## Proteome of female mouse embryonic stem cells with two X chromosomes, one X chromosome, or heterozygous Dusp9 and Klhl13 deletions

Female mouse embryonic stem cells keep both X chromosomes active, so X-linked genes are expressed at roughly double the dose found in male cells. Parental female XX cells were compared with XO subclones that had lost one X chromosome and with XX cells carrying heterozygous deletions of two X-linked genes, Dusp9 and Klhl13. Dusp9 is a phosphatase that dampens MAP kinase (ERK) signalling, and Klhl13 is a substrate adaptor of the Cullin 3 ubiquitin ligase. All lines were grown in serum with LIF.

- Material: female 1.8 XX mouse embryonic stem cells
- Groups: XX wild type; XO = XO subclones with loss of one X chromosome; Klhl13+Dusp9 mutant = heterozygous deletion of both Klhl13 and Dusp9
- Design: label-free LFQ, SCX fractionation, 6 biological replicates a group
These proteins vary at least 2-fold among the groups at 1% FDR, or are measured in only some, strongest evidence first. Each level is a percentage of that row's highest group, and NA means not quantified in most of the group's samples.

| Gene name | Protein name | XX wild type | XO | Klhl13+Dusp9 mutant |
| --- | --- | --- | --- | --- |
| Dusp9 | Dual specificity protein phosphatase | 100 | 21 | 45 |
| Dnmt3b | DNA (cytosine-5)-methyltransferase 3B | 18 | 100 | 33 |
| Gm9 | Predicted gene 9 | 96 | 15 | 100 |
| Ina | Alpha-internexin | 24 | 100 | 33 |
| Trip11 | Thyroid hormone receptor interactor 11 | 12 | 11 | 100 |
| Mpp1 | 55 kDa erythrocyte membrane protein | 97 | 34 | 100 |
| Ivns1abp | Influenza virus NS1A-binding protein homolog | 23 | 100 | 48 |
| Enpp3 | Ectonucleotide pyrophosphatase/phosphodiesterase family member 3 | 26 | 100 | 73 |
| Dnmt3a | DNA (cytosine-5)-methyltransferase 3A | 24 | 100 | 32 |
| Serpinb6c | Serine (or cysteine) peptidase inhibitor, clade B, member 6c | 100 | 37 | 68 |
| Cndp2 | Cytosolic non-specific dipeptidase | 100 | 41 | 58 |
| Dpysl4 | Dihydropyrimidinase-related protein 4 | 100 | 25 | 36 |
| Rcn1 | Reticulocalbin-1 | 100 | 38 | 56 |
| Wdr45 | WD repeat domain phosphoinositide-interacting protein 4 | 100 | 32 | 65 |
| Slc25a5 | ADP/ATP translocase 2 | 100 | 44 | 84 |
| Nup62cl | Nucleoporin 62 C-terminal like | 100 | 34 | 69 |
| Vwa5a | von Willebrand factor A domain-containing protein 5A | 27 | 100 | 39 |
| Maoa | Amine oxidase [flavin-containing] A | 84 | 44 | 100 |
| Cgn | Cingulin | 24 | 100 | 52 |
| Atp6ap2 | Renin receptor | 100 | 29 | 83 |
| Cotl1 | Coactosin-like protein | 32 | 43 | 100 |
| Ncam1 | Neural cell adhesion molecule 1 | 100 | 30 | 43 |
| Ass1 | Argininosuccinate synthase | 100 | 44 | 72 |
| Myof | Myoferlin | 100 | 27 | 40 |
| Atp6ap1 | V-type proton ATPase subunit S1 | 100 | 38 | 85 |
| Septin6 | Septin-6 | 100 | 38 | 74 |
| Adk | Adenosine kinase | 40 | 100 | 68 |
| Tbx3 | T-box transcription factor TBX3 | 100 | 32 | 52 |
| Mtmr12 | Myotubularin-related protein 12 | 100 | 36 | 49 |
| Kif4 | Chromosome-associated kinesin KIF4 | 100 | 49 | 87 |
| Abcb7 | Iron-sulfur clusters transporter ABCB7, mitochondrial | 100 | 42 | 79 |
| Gpc3 | Glypican-3 | 100 | 42 | 74 |
| Usp9x | Ubiquitin carboxyl-terminal hydrolase 9X | 100 | 50 | 90 |
| Idh2 | Isocitrate dehydrogenase [NADP], mitochondrial | 100 | 43 | 59 |
| Rab9a | Ras-related protein Rab-9A | 100 | 49 | 89 |
| Usp26 | Ubiquitin carboxyl-terminal hydrolase 26 | 51 | 28 | 100 |
| Serpinh1 | Serpin H1 | 100 | 48 | 78 |
| Mfge8 | Lactadherin | 100 | 40 | 53 |
| Crmp1 | Dihydropyrimidinase-related protein 1 | 45 | 100 | 72 |
| Bcap31 | B-cell receptor-associated protein 31 | 100 | 34 | 90 |
| Acot9/Acot10 | Acyl-coenzyme A thioesterase 9, mitochondrial | 100 | 45 | 93 |
| Tp53bp1 | TP53-binding protein 1 | 47 | 100 | 62 |
| Pkp2 | Plakophilin-2 | 35 | 100 | 52 |
| Ubqln2 | Ubiquilin-2 | 100 | 48 | 93 |
| Plcg2 | 1-phosphatidylinositol 4,5-bisphosphate phosphodiesterase gamma-2 | 41 | 77 | 100 |
| Pak1 | Serine/threonine-protein kinase PAK 1 | 39 | 100 | 63 |
| Ddah1 | N(G),N(G)-dimethylarginine dimethylaminohydrolase 1 | 40 | 100 | 73 |
| Pgrmc1 | Membrane-associated progesterone receptor component 1 | 100 | 43 | 74 |
| Hmgb3 | High mobility group protein B3 | 100 | 44 | 95 |
| Maob | Amine oxidase [flavin-containing] B | 79 | 30 | 100 |
| Fgd1 | FYVE, RhoGEF and PH domain-containing protein 1 | 100 | 45 | 89 |
| Pin4 | Peptidyl-prolyl cis-trans isomerase NIMA-interacting 4 | 100 | 48 | 94 |
| Bclaf3 | BCLAF1 and THRAP3 family member 3 | 100 | 44 | 82 |
| Sfrp1 | Secreted frizzled-related protein 1 | 100 | 29 | 42 |
| Coil | Coilin | 42 | 100 | 70 |
| Aifm1 | Apoptosis-inducing factor 1, mitochondrial | 100 | 48 | 87 |
| Hprt1 | Hypoxanthine-guanine phosphoribosyltransferase | 86 | 48 | 100 |
| Kank4 | KN motif and ankyrin repeat domain-containing protein 4 | 100 | 30 | 51 |
| Wdr44 | WD repeat-containing protein 44 | 100 | 44 | 94 |
| Tgm2 | Protein-glutamine gamma-glutamyltransferase 2 | 100 | 25 | 96 |
| Pdk3 | [Pyruvate dehydrogenase (acetyl-transferring)] kinase isozyme 3, mitochondrial | 100 | 46 | 89 |
| Hspb1 | Heat shock protein beta-1 | 89 | 43 | 100 |
| Nkrf | NF-kappa-B-repressing factor | 87 | 44 | 100 |
| Zc3hav1 | Zinc finger CCCH-type antiviral protein 1 | 100 | 46 | 75 |
| Sfn | 14-3-3 protein sigma | 40 | 60 | 100 |
| Tsr2 | Pre-rRNA-processing protein TSR2 homolog | 94 | 42 | 100 |
| Crip1 | Cysteine-rich protein 1 | 38 | 46 | 100 |
| Gla | Alpha-galactosidase A | 100 | 38 | 81 |
| Fabp5 | Fatty acid-binding protein 5 | 46 | 100 | 77 |
| Timm8a1 | Mitochondrial import inner membrane translocase subunit Tim8 A | 100 | 49 | 84 |
| Adprh | ADP-ribosylhydrolase ARH1 | 69 | 45 | 100 |
| Zmym3 | Zinc finger MYM-type protein 3 | 100 | 39 | 67 |
| Tuba3a | Tubulin alpha-3 chain | 100 | 49 | 96 |
| Cox17 | Cytochrome c oxidase copper chaperone | 26 | 25 | 100 |
| Emd | Emerin | 100 | 48 | 97 |
| Rbm47 | RNA-binding protein 47 | 32 | 43 | 100 |
| Nsdhl | Sterol-4-alpha-carboxylate 3-dehydrogenase, decarboxylating | 95 | 48 | 100 |
| Htra1 | Serine protease HTRA1 | 100 | 27 | 46 |
| Aldoc | Fructose-bisphosphate aldolase C | 40 | 100 | 47 |
| Sparc | SPARC | 100 | 43 | 65 |
| Ada | Adenosine deaminase | 69 | 46 | 100 |
| Dppa3 | Developmental pluripotency-associated protein 3 | 45 | 100 | 58 |
| Capg | Macrophage-capping protein | 42 | 100 | 99 |
| Tppp3 | Tubulin polymerization-promoting protein family member 3 | 65 | 23 | 100 |
| Smpdl3b | Acid sphingomyelinase-like phosphodiesterase 3b | 100 | 43 | 52 |
| Eno3 | Beta-enolase | 48 | 100 | 45 |
| Gss | Glutathione synthetase | 100 | 43 | 57 |
| Ank3 | Ankyrin-3 | 44 | 100 | 68 |
| Tdrp | Testis development-related protein | 100 | 41 | 62 |
| Syce2 | Synaptonemal complex central element protein 2 | 43 | 56 | 100 |
| Apobec2 | C->U-editing enzyme APOBEC-2 | 100 | NA | 36 |
| Klhl13 | Kelch-like protein 13 | 100 | 73 | 34 |
| Spry4 | Protein sprouty homolog 4 | 38 | 89 | 100 |
| Mtm1 | Myotubularin | 100 | 36 | 62 |
| Oas1a | 2'-5'-oligoadenylate synthase 1A | 100 | 26 | 61 |
| Dtd1 | D-aminoacyl-tRNA deacylase 1 | 40 | 100 | 53 |
| Ahdc1 | Transcription factor Gibbin | 47 | 100 | 67 |
| Vamp8 | Vesicle-associated membrane protein 8 | 91 | 41 | 100 |
| Slc25a20 | Mitochondrial carnitine/acylcarnitine carrier protein | 100 | 47 | 73 |
| Epb41l1 | Band 4.1-like protein 1 | 100 | 47 | 50 |
| Pir | Pirin | 65 | 47 | 100 |
| Akr1b8 | Aldose reductase-related protein 2 | 45 | 100 | 89 |
| Ephx2 | Bifunctional epoxide hydrolase 2 | 57 | 100 | 44 |
| Vamp7 | Vesicle-associated membrane protein 7 | 100 | 45 | 97 |
| Zyx | Zyxin | 40 | 100 | 57 |
| Pnma6e | PNMA family member 6E | 100 | NA | 49 |
| Gdi1 | Rab GDP dissociation inhibitor alpha | 100 | 50 | 83 |
| Rnf181 | E3 ubiquitin-protein ligase RNF181 | 100 | 49 | 76 |
| Dmtn | Dematin | 100 | 48 | 85 |
| Ebp | 3-beta-hydroxysteroid-Delta(8),Delta(7)-isomerase | 100 | 33 | 78 |
| Ifrd1 | Interferon-related developmental regulator 1 | 46 | 55 | 100 |
| Sord | Sorbitol dehydrogenase | 44 | 100 | 75 |
| Cnn2 | Calponin-2 | 32 | 100 | 38 |
| Sfxn3 | Sideroflexin-3 | 100 | 45 | 71 |
| Efhd2 | EF-hand domain-containing protein D2 | 100 | 49 | 82 |
| Acot1/Acot2 | Acyl-coenzyme A thioesterase 1 | 48 | 100 | 53 |
| Plcd1 | 1-phosphatidylinositol 4,5-bisphosphate phosphodiesterase delta-1 | 56 | 49 | 100 |
| Wnk3 | Serine/threonine-protein kinase WNK3 | 68 | 46 | 100 |
| Tfeb | Transcription factor EB | 100 | 49 | 63 |
| Glipr2 | Golgi-associated plant pathogenesis-related protein 1 | 45 | 100 | 46 |
| Pkn1 | Serine/threonine-protein kinase N1 | 70 | 46 | 100 |
| Tecr | Very-long-chain enoyl-CoA reductase | 38 | 73 | 100 |
| Gspt2 | Eukaryotic peptide chain release factor GTP-binding subunit ERF3B | 100 | 42 | 73 |
| Cbfb | Core-binding factor subunit beta | 41 | 53 | 100 |
| Mtss1 | Protein MTSS 1 | 46 | 100 | 54 |
| Gpc4 | Glypican-4 | 100 | 45 | 70 |
| Sorl1 | Sortilin-related receptor | 100 | 43 | 69 |
| Hsd17b14 | L-fucose dehydrogenase | NA | 48 | 100 |
| Hmgn5 | High mobility group nucleosome-binding domain-containing protein 5 | 48 | 69 | 100 |
| Tagln3 | Transgelin-3 | 100 | 41 | 64 |
| Ftl1 | Ferritin light chain 1 | 44 | 100 | 96 |
| Dock11 | Dedicator of cytokinesis protein 11 | 69 | 49 | 100 |
| Arxes2/Arxes1 | Adipocyte-related X-chromosome expressed sequence 2 | 100 | 48 | 61 |
| Klf3 | Krueppel-like factor 3 | 47 | 100 | 74 |
| Lemd2 | LEM domain-containing protein 2 | 100 | 47 | 76 |
| Rab12 | Ras-related protein Rab-12 | 100 | 47 | 64 |
| Klf4 | Krueppel-like factor 4 | 100 | 42 | 81 |
| Ooep | Oocyte-expressed protein homolog | 100 | 42 | 75 |
| Iqcb1 | IQ calmodulin-binding motif-containing protein 1 | 92 | 49 | 100 |
| S100a13 | Protein S100-A13 | 100 | 43 | 64 |
| H1-0 | Histone H1.0 | 100 | 61 | 50 |
| Mavs | Mitochondrial antiviral-signaling protein | 100 | 47 | 64 |
| Nid1 | Nidogen-1 | 100 | 45 | 58 |
| Psmd10 | 26S proteasome non-ATPase regulatory subunit 10 | 100 | 45 | 89 |
| Sptbn2 | Spectrin beta chain | 49 | 63 | 100 |
| Bst2 | Bone marrow stromal antigen 2 | 48 | 100 | 71 |
| Nsmce4a | Non-structural maintenance of chromosomes element 4 | 100 | 65 | 49 |

Many of the leading proteins are X-linked, including Dusp9, Slc25a5, Atp6ap2, Kif4, Pdk3, Abcb7, Wdr45 and Nup62cl. Each peaks in the XX cells and is lowest in the XO cells, while the double heterozygous line, which still carries two X chromosomes, mostly sits close to XX. Dusp9 itself falls to about half in the double heterozygous cells, as expected from losing one copy. Dnmt3a and Dnmt3b peak in XO cells, which fits the known lower DNA methylation of female XX stem cells. Each genotype is represented by only two separately derived clones, each measured three times, so the six replicates per group are not six independent lines and some differences may reflect clonal variation.